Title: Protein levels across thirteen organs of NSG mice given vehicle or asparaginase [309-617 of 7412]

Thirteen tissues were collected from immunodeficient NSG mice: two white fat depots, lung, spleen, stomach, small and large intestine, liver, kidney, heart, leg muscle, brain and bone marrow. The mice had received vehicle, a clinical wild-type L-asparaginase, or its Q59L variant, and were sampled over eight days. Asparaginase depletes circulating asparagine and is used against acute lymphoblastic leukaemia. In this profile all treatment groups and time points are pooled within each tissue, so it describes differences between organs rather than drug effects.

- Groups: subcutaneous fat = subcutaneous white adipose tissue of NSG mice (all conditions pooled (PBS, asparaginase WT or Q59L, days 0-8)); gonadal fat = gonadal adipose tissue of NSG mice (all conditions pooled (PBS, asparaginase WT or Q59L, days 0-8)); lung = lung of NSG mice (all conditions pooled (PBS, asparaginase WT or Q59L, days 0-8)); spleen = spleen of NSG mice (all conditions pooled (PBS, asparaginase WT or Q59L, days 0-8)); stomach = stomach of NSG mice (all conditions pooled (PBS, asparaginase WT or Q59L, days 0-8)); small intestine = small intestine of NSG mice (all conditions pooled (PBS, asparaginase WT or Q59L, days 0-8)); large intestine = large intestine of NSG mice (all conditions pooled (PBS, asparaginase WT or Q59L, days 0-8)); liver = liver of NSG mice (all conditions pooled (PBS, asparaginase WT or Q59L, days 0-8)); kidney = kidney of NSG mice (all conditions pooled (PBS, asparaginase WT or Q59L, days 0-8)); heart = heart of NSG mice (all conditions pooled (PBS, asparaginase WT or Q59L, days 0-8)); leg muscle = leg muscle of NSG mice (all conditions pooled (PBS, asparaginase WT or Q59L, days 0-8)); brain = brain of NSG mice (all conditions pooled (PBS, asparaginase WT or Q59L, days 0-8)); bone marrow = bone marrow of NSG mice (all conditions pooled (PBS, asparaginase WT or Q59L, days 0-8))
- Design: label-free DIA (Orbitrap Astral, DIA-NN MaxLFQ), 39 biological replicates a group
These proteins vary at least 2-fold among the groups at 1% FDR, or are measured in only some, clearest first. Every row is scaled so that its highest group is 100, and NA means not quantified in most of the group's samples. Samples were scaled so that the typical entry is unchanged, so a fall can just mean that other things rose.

gene name,subcutaneous fat,gonadal fat,lung,spleen,stomach,small intestine,large intestine,liver,kidney,heart,leg muscle,brain,bone marrow
Pdzk1ip1,NA,NA,NA,NA,NA,NA,2,NA,100,NA,NA,NA,NA
Negr1,16,13,NA,NA,2,NA,3,NA,NA,NA,NA,100,NA
Pck1,80,100,NA,NA,NA,11,9,19,35,NA,12,NA,2
Casp7,17,18,14,19,11,100,46,27,6,8,NA,2,31
Me3,NA,2,3,NA,11,NA,3,NA,20,100,43,71,3
Pacsin1,2,NA,NA,3,2,3,2,NA,NA,5,NA,100,NA
Acsl6,NA,NA,NA,NA,2,NA,NA,100,19,NA,6,43,NA
Hspb8,14,13,5,2,12,3,12,8,NA,100,57,3,NA
Clic5,4,4,100,5,3,15,5,2,18,12,6,NA,NA
Kcnab2,6,4,5,11,2,NA,2,NA,2,NA,NA,100,18
Ppp3ca,6,6,6,3,6,4,5,2,2,7,19,100,4
Fmo5,5,6,9,4,3,5,2,100,7,NA,NA,2,4
Aldh1b1,2,2,3,5,9,36,100,20,2,13,NA,10,3
Hba,42,47,66,64,6,2,5,45,58,100,31,17,55
Gm2a,12,14,3,4,2,3,2,15,100,NA,3,3,4
Slc25a31,3,3,NA,NA,2,NA,NA,NA,NA,100,16,11,3
Sh3gl2,NA,NA,2,NA,2,3,3,NA,3,NA,NA,100,NA
Klhl41,NA,NA,NA,NA,NA,NA,NA,NA,NA,14,100,NA,2
Hspb2,NA,NA,NA,NA,NA,NA,2,NA,NA,73,100,NA,3
Slc4a4,2,2,2,NA,3,9,8,3,58,NA,NA,100,NA
Emilin1,8,7,100,17,33,22,24,15,17,12,6,2,11
Cdh13,80,61,48,2,26,10,31,2,5,100,79,27,2
Tnnt3,4,4,4,NA,32,NA,29,29,100,2,32,NA,2
Alb,100,55,30,13,5,2,11,28,32,66,61,9,28
Pygl,20,20,8,8,4,3,3,100,3,4,4,2,23
Ndufa4,12,11,4,4,17,2,7,6,10,100,36,21,4
Ca5b,65,100,NA,NA,9,NA,2,NA,13,NA,17,4,NA
Thbs1,6,10,33,100,3,NA,3,6,5,8,3,2,89
Rpl14,25,34,27,88,58,2,37,75,23,39,20,31,100
Synm,7,5,14,2,74,35,81,NA,2,5,100,3,NA
Smyd1,NA,NA,NA,NA,NA,NA,NA,NA,NA,59,100,NA,2
Tmt1a,22,31,100,5,10,3,13,14,21,4,6,4,2
Slc39a11,100,55,29,5,4,5,8,5,15,33,18,2,12
Efemp1,37,66,100,9,46,14,32,NA,17,22,15,2,3
Akap5,NA,NA,100,3,4,NA,2,NA,NA,NA,NA,48,NA
Pbld2,2,2,2,NA,7,15,8,100,38,3,NA,11,NA
Acadl,8,7,3,2,8,5,5,7,10,100,19,2,2
Abat,5,9,2,6,3,6,11,22,46,16,4,100,2
Slc27a2,NA,NA,NA,NA,2,9,NA,39,100,NA,NA,2,NA
Nnt,2,3,5,2,13,5,5,7,12,100,5,4,2
Nexn,3,2,5,2,6,4,8,NA,3,100,46,3,NA
Gfap,NA,NA,NA,NA,4,2,6,2,NA,NA,NA,100,NA
Idh3g,14,15,7,5,15,9,14,2,19,100,51,43,7
Pdlim5,5,5,5,6,6,7,6,6,7,23,100,2,3
Mylk,11,9,30,27,100,46,93,5,13,5,4,2,5
Coq8a,6,6,3,2,6,8,5,29,13,100,54,8,5
Etfrf1,8,8,NA,NA,8,NA,2,12,12,100,13,2,NA
Tagln3,2,NA,NA,NA,3,NA,4,NA,NA,NA,NA,100,NA
Kmt2d,NA,NA,2,3,3,5,2,NA,NA,100,NA,2,3
Mttp,3,3,2,NA,3,68,2,100,7,4,NA,2,2
Fah,41,47,6,3,2,NA,2,85,100,33,6,12,4
Calb2,NA,NA,NA,NA,2,14,33,NA,NA,NA,NA,100,NA
H6pd,54,100,25,21,8,10,9,49,28,9,26,2,14
Pld4,15,7,8,100,4,8,5,7,7,NA,7,2,17
Gatm,4,3,4,17,2,NA,3,2,100,2,NA,5,15
Ndufs7,11,12,4,4,22,2,13,5,18,100,32,27,4
Limch1,10,9,100,6,5,6,3,2,9,54,31,13,3
Mrpl30,100,9,NA,3,12,10,7,3,6,10,32,2,3
Sv2b,NA,NA,NA,NA,NA,NA,2,NA,NA,NA,NA,100,NA
Hmox1,10,10,4,100,4,NA,2,9,5,NA,NA,5,46
F13a1,100,41,15,15,11,4,11,2,3,20,19,2,24
Camk2g,6,6,8,6,12,4,9,2,3,9,50,100,5
Scamp5,3,2,2,3,4,NA,3,NA,3,NA,NA,100,NA
Sfn,15,NA,6,NA,100,43,79,NA,2,NA,5,NA,NA
Glul,93,92,4,5,42,2,5,39,12,8,13,100,4
Pgrmc1,30,32,28,6,18,15,8,100,10,2,5,27,4
Mtfp1,3,2,NA,3,10,NA,2,8,6,100,9,18,3
Slc4a1,21,22,75,100,4,NA,2,9,15,20,4,9,95
Hadha,12,13,5,4,16,2,8,19,7,100,21,4,4
Acsm3,4,7,NA,NA,2,3,15,13,100,NA,NA,NA,NA
H2-T3,100,71,3,49,11,11,15,10,4,7,6,2,36
Myot,NA,NA,NA,NA,NA,NA,NA,NA,NA,16,100,NA,2
Sult1d1,NA,NA,2,NA,15,21,47,10,100,NA,NA,NA,NA
Idh3a,18,15,2,5,14,3,9,3,9,100,50,34,5
Atp5mf,11,11,2,4,19,4,11,6,15,100,37,31,4
Lamb2,55,47,100,3,57,11,21,2,10,55,16,13,2
Mtnd4,13,14,4,7,26,2,13,8,11,100,21,42,6
Ndufs5,3,6,2,3,13,NA,12,11,22,100,32,26,3
Cox7a2,57,54,21,6,72,2,63,52,83,99,52,100,10
Hspb1,32,40,33,6,80,6,63,7,5,100,40,4,2
Tinag,NA,NA,8,NA,NA,8,2,NA,100,NA,NA,NA,NA
Gale,38,35,4,6,31,31,100,13,4,2,5,5,7
Bcam,20,20,100,6,10,4,11,2,13,19,8,7,2
Ada,13,9,6,21,100,12,11,9,7,5,6,2,23
Cacnb1,NA,NA,24,NA,NA,NA,2,NA,NA,6,100,11,2
Pklr,4,5,10,30,8,23,21,100,20,7,4,2,27
Ndufa5,9,9,3,2,13,11,10,13,28,100,31,20,2
Dpysl2,12,9,41,7,8,3,12,2,4,10,5,100,3
Pc,71,100,7,2,21,2,5,65,62,6,10,13,3
Tceal5,NA,NA,NA,2,4,3,7,NA,3,NA,23,100,NA
B2m,100,83,48,8,13,2,20,30,17,27,18,3,9
Ugt2b1,NA,NA,NA,NA,NA,NA,3,100,2,NA,NA,NA,NA
Slc25a11,7,7,8,6,13,2,9,9,10,100,29,37,5
Clca3a1,NA,4,4,100,NA,NA,2,7,5,NA,NA,NA,12
Hykk,4,4,4,4,5,5,6,9,100,3,NA,2,3
Pdlim7,16,15,14,18,92,20,81,6,7,7,100,2,8
Atp5pd,10,10,3,2,11,8,9,18,22,100,32,21,3
Mapk12,5,5,10,3,2,NA,2,3,3,9,100,3,8
Gstm2,33,46,67,10,43,4,32,33,13,100,59,2,8
Ahnak,72,69,100,8,36,22,34,4,11,32,35,2,4
Ralgapb,5,5,9,7,7,5,5,2,6,3,100,12,6
Fhl1,12,12,24,22,31,2,30,2,17,32,100,2,24
Fbxo2,5,4,2,NA,4,NA,3,NA,5,NA,NA,100,NA
Eci1,8,11,5,2,8,3,5,8,11,100,17,3,3
Zdbf2,12,10,100,NA,36,NA,13,3,8,NA,NA,2,NA
Hhatl,NA,NA,2,NA,NA,NA,3,NA,NA,55,100,6,4
Hk3,8,5,9,55,2,3,2,5,NA,NA,NA,NA,100
Cyc1,11,11,6,4,18,2,13,11,11,100,31,26,5
Gstt2,26,38,14,10,11,8,24,33,100,6,5,2,12
Septin5,3,3,2,2,4,8,8,NA,NA,3,NA,100,4
Postn,49,23,100,2,76,22,58,6,2,6,10,NA,2
Clic6,NA,3,2,NA,100,7,4,NA,NA,NA,NA,3,NA
Atp6v1h,11,12,13,12,10,3,7,5,36,2,3,100,14
Vcan,51,21,8,NA,19,8,18,NA,2,20,25,100,4
Lamb1,71,100,36,3,22,14,14,3,13,57,11,3,2
Tubb4a,8,4,13,5,6,4,5,5,8,4,2,100,5
Gmds,9,8,8,5,39,59,100,2,6,3,NA,5,6
Cadm2,2,NA,NA,NA,NA,NA,NA,NA,NA,NA,NA,100,NA
Cyp2e1,35,100,NA,NA,NA,NA,2,50,12,NA,NA,NA,NA
Fermt3,9,6,27,83,4,8,2,5,4,5,NA,3,100
Aldh3a1,2,NA,13,NA,100,NA,NA,NA,NA,3,NA,29,6
Glyctk,4,4,NA,NA,2,NA,NA,98,100,5,NA,3,NA
Mtco1,17,10,2,12,33,5,14,6,9,100,43,78,11
Slc2a3,2,3,8,25,3,NA,4,NA,NA,4,NA,100,26
Epb41l3,7,3,5,14,5,28,11,2,26,4,6,100,5
Col6a1,96,68,89,23,100,17,28,8,13,46,22,2,4
Col6a2,98,72,72,28,100,15,27,7,12,45,24,2,6
Cyp2s1,NA,3,19,2,100,21,15,NA,NA,NA,NA,3,NA
Igsf8,6,6,2,5,4,NA,3,NA,NA,NA,NA,100,3
Ptprc,13,7,21,100,6,17,7,6,4,NA,NA,2,73
Ndufv1,12,13,3,2,21,9,11,6,26,100,37,26,3
Ndufb8,14,14,7,2,22,14,14,14,24,100,31,34,3
Gk,2,3,3,3,4,9,3,24,100,13,NA,14,3
Prdx3,12,14,4,5,9,2,6,15,33,100,33,13,6
Mep1a,NA,NA,NA,NA,NA,NA,2,NA,100,NA,NA,NA,NA
Calcrl,6,7,100,8,6,NA,4,NA,NA,NA,NA,2,NA
Ndrg2,7,5,3,2,6,NA,6,28,6,100,47,48,4
Rida,4,5,3,4,4,NA,2,100,65,3,6,17,3
Sorbs1,47,52,16,8,52,16,69,15,21,100,14,13,2
Ugt1a6,68,100,37,9,31,NA,32,79,18,3,NA,2,7
Pak1,3,2,5,12,8,29,17,NA,16,NA,6,100,9
Cyba,7,5,21,54,2,NA,3,3,5,NA,NA,NA,100
Acot7,6,6,24,8,10,9,20,5,3,17,2,100,11
Gdap1l1,NA,NA,NA,NA,2,NA,3,NA,NA,NA,NA,100,NA
Ces2e,4,2,3,3,6,16,44,100,10,4,NA,NA,3
Camk2d,12,14,19,22,20,17,17,2,5,24,25,100,8
Scrn1,8,8,15,4,6,NA,9,NA,2,5,5,100,NA
Lama2,43,38,8,3,15,3,5,NA,2,100,27,6,NA
Atp5f1b,14,13,4,3,14,2,10,20,27,100,44,19,3
Me1,96,100,10,3,18,7,7,28,42,12,36,11,2
Gp1ba,17,11,28,100,3,NA,NA,8,12,19,NA,2,89
Plek,10,7,33,94,2,5,4,5,5,12,NA,4,100
Cavin3,50,100,16,9,31,14,39,2,5,22,22,3,NA
Hadhb,12,12,4,2,12,9,7,18,9,100,20,3,3
Pcna,6,6,10,85,15,20,21,4,4,5,4,2,100
Rab3a,4,3,2,NA,5,NA,3,NA,NA,5,NA,100,NA
Echdc2,23,25,10,NA,14,NA,6,60,69,100,15,2,NA
Sdr39u1,13,14,9,3,10,NA,7,14,47,100,48,22,2
Nid1,87,100,54,3,32,8,18,3,21,79,31,7,2
Rab6b,3,2,8,3,4,NA,4,NA,3,NA,NA,100,NA
Map1b,10,5,5,4,7,6,7,NA,2,4,8,100,4
Ndrg4,NA,NA,NA,NA,4,NA,3,NA,NA,4,NA,100,NA
Pgm5,5,5,18,6,98,38,100,NA,NA,59,9,3,NA
Gatd3,11,11,5,3,13,5,7,14,23,100,28,17,3
Acadvl,13,15,4,3,9,7,7,15,13,100,27,3,3
Mcfd2,21,15,10,3,10,13,11,100,36,15,23,4,NA
Nrcam,4,3,8,NA,NA,NA,3,NA,3,NA,NA,100,NA
Mpc2,16,19,15,3,29,NA,15,NA,22,100,24,35,3
Aco2,10,10,3,3,11,4,7,5,18,100,52,17,4
Etfdh,13,13,4,3,11,4,6,20,15,100,13,5,3
Mcee,18,19,5,NA,16,NA,16,42,41,100,15,13,3
Tst,33,23,27,4,26,3,36,100,43,14,15,16,3
Selenbp1,24,28,66,9,8,6,35,100,42,41,6,3,6
Col6a3,95,35,86,16,100,18,33,5,13,40,25,3,3
Atp6v0a1,5,4,6,4,7,3,5,3,4,3,3,100,4
Ndufa11,18,19,9,6,48,3,21,6,20,100,39,38,5
Pdhb,17,16,5,3,11,4,8,4,15,100,60,27,3
Myh14,3,3,100,3,12,30,29,3,6,5,5,6,3
Pdxp,6,7,NA,3,3,NA,4,NA,NA,4,11,100,5
Misp,NA,NA,3,NA,7,100,51,NA,9,NA,NA,NA,NA
Hcfc2,4,3,4,3,3,4,3,NA,NA,38,100,8,5
Suclg1,11,14,8,7,20,3,13,26,26,100,54,35,11
Etfb,19,17,4,3,11,3,7,29,25,100,23,3,3
Coro1a,19,12,38,60,5,11,6,3,6,5,4,61,100
Rpl8,10,21,29,75,24,3,38,37,19,23,9,16,100
Rdh7,NA,NA,NA,3,9,11,NA,100,9,NA,NA,NA,NA
Ehd4,14,10,100,14,18,8,12,3,10,18,5,4,10
Cyp4b1,13,12,55,10,3,3,3,3,100,5,NA,NA,4
Mrpl12,24,24,5,3,18,23,36,64,100,74,31,20,3
Scp2,26,28,4,3,4,11,3,100,32,11,3,3,5
Atp6v1g1,3,9,10,6,3,9,9,16,100,8,4,15,10
Tkfc,4,5,3,3,3,14,4,100,60,3,4,4,3
Ech1,24,31,5,5,7,6,6,13,16,100,11,3,5
Col5a3,100,23,3,NA,7,NA,3,NA,NA,6,33,NA,NA
Fkbp1a,30,30,32,3,22,10,24,14,19,55,100,44,3
Qprt,NA,NA,NA,NA,NA,NA,NA,100,83,NA,NA,3,NA
Cadm1,4,3,40,7,7,4,7,12,8,NA,NA,100,3
Rbm34,12,10,7,100,16,12,13,65,15,NA,NA,3,64
Ndufs1,14,14,3,3,17,5,10,10,24,100,35,23,3
Sgip1,NA,NA,3,NA,3,NA,5,NA,NA,NA,NA,100,NA
Prdx4,35,37,24,29,31,3,32,100,34,24,33,15,21
Xirp1,3,3,NA,NA,NA,NA,NA,NA,NA,100,56,NA,NA
Gstz1,74,85,5,3,5,4,4,100,39,13,7,6,3
Cyfip2,NA,NA,4,21,3,NA,3,NA,8,NA,NA,100,26
Sod3,56,100,19,4,7,3,6,11,28,13,21,3,3
Cald1,16,15,17,29,62,44,100,24,25,11,8,3,4
Homer1,5,4,3,4,3,4,3,5,5,23,47,100,3
Ace,24,11,100,4,5,11,4,NA,26,11,11,4,3
Prxl2a,72,100,5,5,9,3,3,18,30,5,6,17,5
Reep6,12,52,21,6,5,23,6,100,8,NA,NA,3,5
Sdha,10,10,3,3,12,8,10,13,28,100,35,14,4
Tpi1,10,9,3,4,6,6,8,8,14,30,100,11,11
Fam3a,13,8,15,13,44,19,100,NA,7,NA,NA,3,19
Sirpa,6,6,6,13,4,6,4,3,6,5,NA,100,11
Cadm4,12,NA,NA,8,3,NA,3,NA,5,NA,NA,100,NA
Aldh3b2,60,100,NA,NA,19,NA,3,NA,NA,NA,6,NA,NA
Hacl1,52,44,NA,NA,NA,7,3,100,20,8,18,5,7
Slco1a4,NA,NA,NA,NA,NA,NA,NA,18,100,NA,NA,3,NA
Lmo7,7,6,100,3,17,47,26,10,30,49,21,13,3
Csrp1,11,8,29,16,92,22,100,3,7,6,5,14,4
Cystm1,NA,3,27,NA,100,9,23,NA,17,6,NA,19,NA
Aldh6a1,43,58,12,3,41,3,6,42,100,75,22,11,3
Gstk1,32,30,25,4,35,10,17,31,34,100,14,9,3
Nsf,5,5,8,9,6,4,6,3,6,3,4,100,7
Smtnl2,NA,NA,5,NA,NA,NA,NA,NA,NA,3,100,NA,4
Scin,NA,3,4,4,NA,62,100,NA,36,NA,NA,NA,3
Vsnl1,NA,NA,4,NA,3,NA,NA,NA,NA,NA,NA,100,NA
Sdhb,10,11,4,4,12,3,8,12,17,100,32,14,3
Slc25a13,NA,NA,6,3,15,5,9,75,39,100,NA,3,4
Uqcrfs1,11,9,3,3,11,8,9,16,17,100,33,17,4
Suclg2,11,11,7,3,30,11,29,61,100,55,16,8,3
Fahd1,6,5,5,3,9,16,16,44,73,100,45,13,3
Gstm1,23,32,42,10,32,3,18,100,17,44,35,20,26
Myo1c,59,86,100,13,31,10,18,8,12,11,7,3,7
Gyg1,10,9,20,5,3,NA,3,3,3,23,100,3,11
Timm13,23,27,9,3,29,NA,27,26,34,100,31,32,5
Ryr2,NA,NA,5,NA,4,NA,3,NA,NA,45,100,21,8
Cyp27a1,5,7,6,5,4,5,4,100,9,7,9,3,4
Itgb2,12,6,22,61,3,NA,3,4,NA,NA,NA,4,100
Ablim1,27,23,15,3,10,7,7,10,19,100,11,19,NA
Ndufs4,9,10,3,3,12,10,8,23,38,100,31,17,3
Mgam,5,5,4,4,3,29,4,5,13,4,100,NA,11
Fbp2,3,4,9,NA,27,45,52,NA,14,27,100,NA,5
Pcsk1n,5,3,NA,NA,9,9,24,NA,4,6,NA,100,NA
Ica1,100,9,3,NA,6,NA,3,NA,NA,NA,42,4,NA
Timm8a1,18,22,7,3,20,NA,18,88,34,100,19,36,4
Hsd17b13,NA,NA,NA,NA,3,11,19,100,NA,NA,NA,NA,NA
Mcam,80,100,60,8,50,15,34,3,5,12,7,6,3
Ndufa6,8,7,3,4,14,6,9,6,14,100,26,22,4
Nfu1,20,17,4,6,12,3,15,39,30,100,27,24,8
Cadps,NA,NA,3,6,4,4,4,NA,NA,NA,NA,100,NA
Muc13,NA,NA,NA,3,NA,100,46,NA,NA,NA,NA,NA,5
Cda,NA,NA,NA,NA,NA,16,3,8,100,NA,NA,3,NA
Atp5me,10,10,4,3,15,5,9,19,20,100,43,24,3
Uqcrc2,10,10,4,3,12,6,11,11,19,100,41,19,4
Anxa5,89,88,100,48,40,3,33,25,27,53,24,20,42
Lpp,27,25,34,28,74,35,100,21,48,17,14,3,5
Ndufb1,13,13,7,3,25,13,16,9,24,100,31,38,5
Atp6v0c,7,3,8,100,19,4,4,NA,9,NA,NA,25,51
Ndufs3,13,14,4,3,16,4,11,17,27,100,30,21,3
Icoslg,9,10,7,3,15,NA,6,NA,30,100,9,32,3
Nlgn2,NA,NA,NA,NA,4,NA,3,NA,NA,NA,NA,100,NA
Ndufb9,13,13,4,3,19,12,13,4,23,100,40,26,3
Prkar2b,67,100,6,10,7,4,3,NA,NA,NA,NA,38,11
Acaa2,7,8,7,3,10,4,7,43,10,100,14,3,3
Ctnnd2,NA,NA,4,NA,3,NA,4,NA,NA,NA,NA,100,NA
Bicd1,18,20,NA,5,4,NA,3,100,16,28,NA,8,5
Atp5po,10,10,6,5,16,3,9,15,17,100,35,23,5
Pfkp,20,22,15,15,40,62,34,3,13,68,9,100,13
Lgals3,13,14,26,22,14,14,100,4,5,3,9,NA,63
Tuba1a,23,23,41,33,24,24,21,13,15,6,3,100,23
Crot,7,6,3,3,6,7,4,19,100,5,28,3,5
Dpysl5,6,3,23,5,8,7,10,NA,NA,6,NA,100,NA
Obscn,13,NA,4,NA,11,NA,8,NA,NA,48,100,3,4
Tgfbi,52,25,34,18,100,49,72,7,10,23,26,3,10
Ttr,82,100,27,11,8,5,3,14,47,92,59,9,17
Slc25a1,100,96,20,15,24,7,18,41,14,3,8,21,11
Endog,7,6,3,7,12,19,14,25,15,100,32,11,6
H2-L,100,70,56,46,13,25,26,27,13,15,9,3,43
Clybl,28,32,3,4,24,9,15,22,43,100,38,13,4
Aldh1a1,10,21,93,7,25,16,16,100,3,9,8,5,5
Afmid,NA,NA,4,7,8,NA,3,100,73,4,NA,NA,6
Nccrp1,3,3,NA,6,71,NA,57,NA,100,NA,NA,NA,NA
Gprin1,NA,NA,NA,NA,NA,NA,3,NA,NA,NA,NA,100,NA
Cycs,5,8,3,4,13,6,8,17,34,100,44,13,5
Atp6v1b2,13,14,11,11,8,3,9,6,56,6,7,100,16
Jup,7,8,58,7,62,14,34,10,9,100,6,7,3
Cyp7b1,NA,NA,4,NA,3,NA,NA,100,16,NA,NA,5,NA
Pon1,30,19,41,3,NA,NA,NA,100,3,4,NA,NA,4
Nherf2,18,18,100,12,17,12,12,14,50,33,18,11,3
Auh,17,15,4,3,16,NA,4,10,26,100,18,42,4
Ndufb10,12,11,5,3,24,11,14,13,31,100,32,30,3
Coq7,10,15,NA,3,13,NA,8,12,16,100,23,18,4
Aldh1a7,100,82,36,13,26,15,11,75,9,7,17,3,12
Pon3,81,100,62,9,17,36,15,29,6,8,33,3,12
Cyp2b10,3,NA,100,NA,5,10,NA,18,NA,4,NA,NA,NA
Atp6v0d1,10,10,8,5,11,3,7,9,21,4,3,100,6
Dpysl4,NA,NA,NA,NA,3,NA,4,NA,NA,6,NA,100,NA
Csad,50,61,5,4,6,3,8,100,36,4,6,4,4
Fau,3,11,NA,53,3,NA,23,100,15,26,5,27,60
Slc22a6,NA,NA,NA,NA,NA,NA,NA,NA,100,NA,NA,3,NA
Mxra8,59,52,100,40,48,3,39,NA,NA,NA,NA,26,NA
Gja1,NA,3,4,5,6,NA,NA,NA,NA,54,NA,100,4
Ahnak2,100,37,61,6,58,19,49,9,12,49,28,12,3
Lamb3,NA,NA,100,NA,7,NA,3,NA,NA,NA,NA,NA,NA
Acat1,26,24,8,3,26,6,14,39,59,100,32,17,4
Cfl2,10,9,7,3,14,4,12,10,8,35,100,12,5
Aldh7a1,18,18,15,5,19,7,10,91,100,16,12,17,3
Vamp2,7,6,13,4,9,7,6,NA,4,6,NA,100,3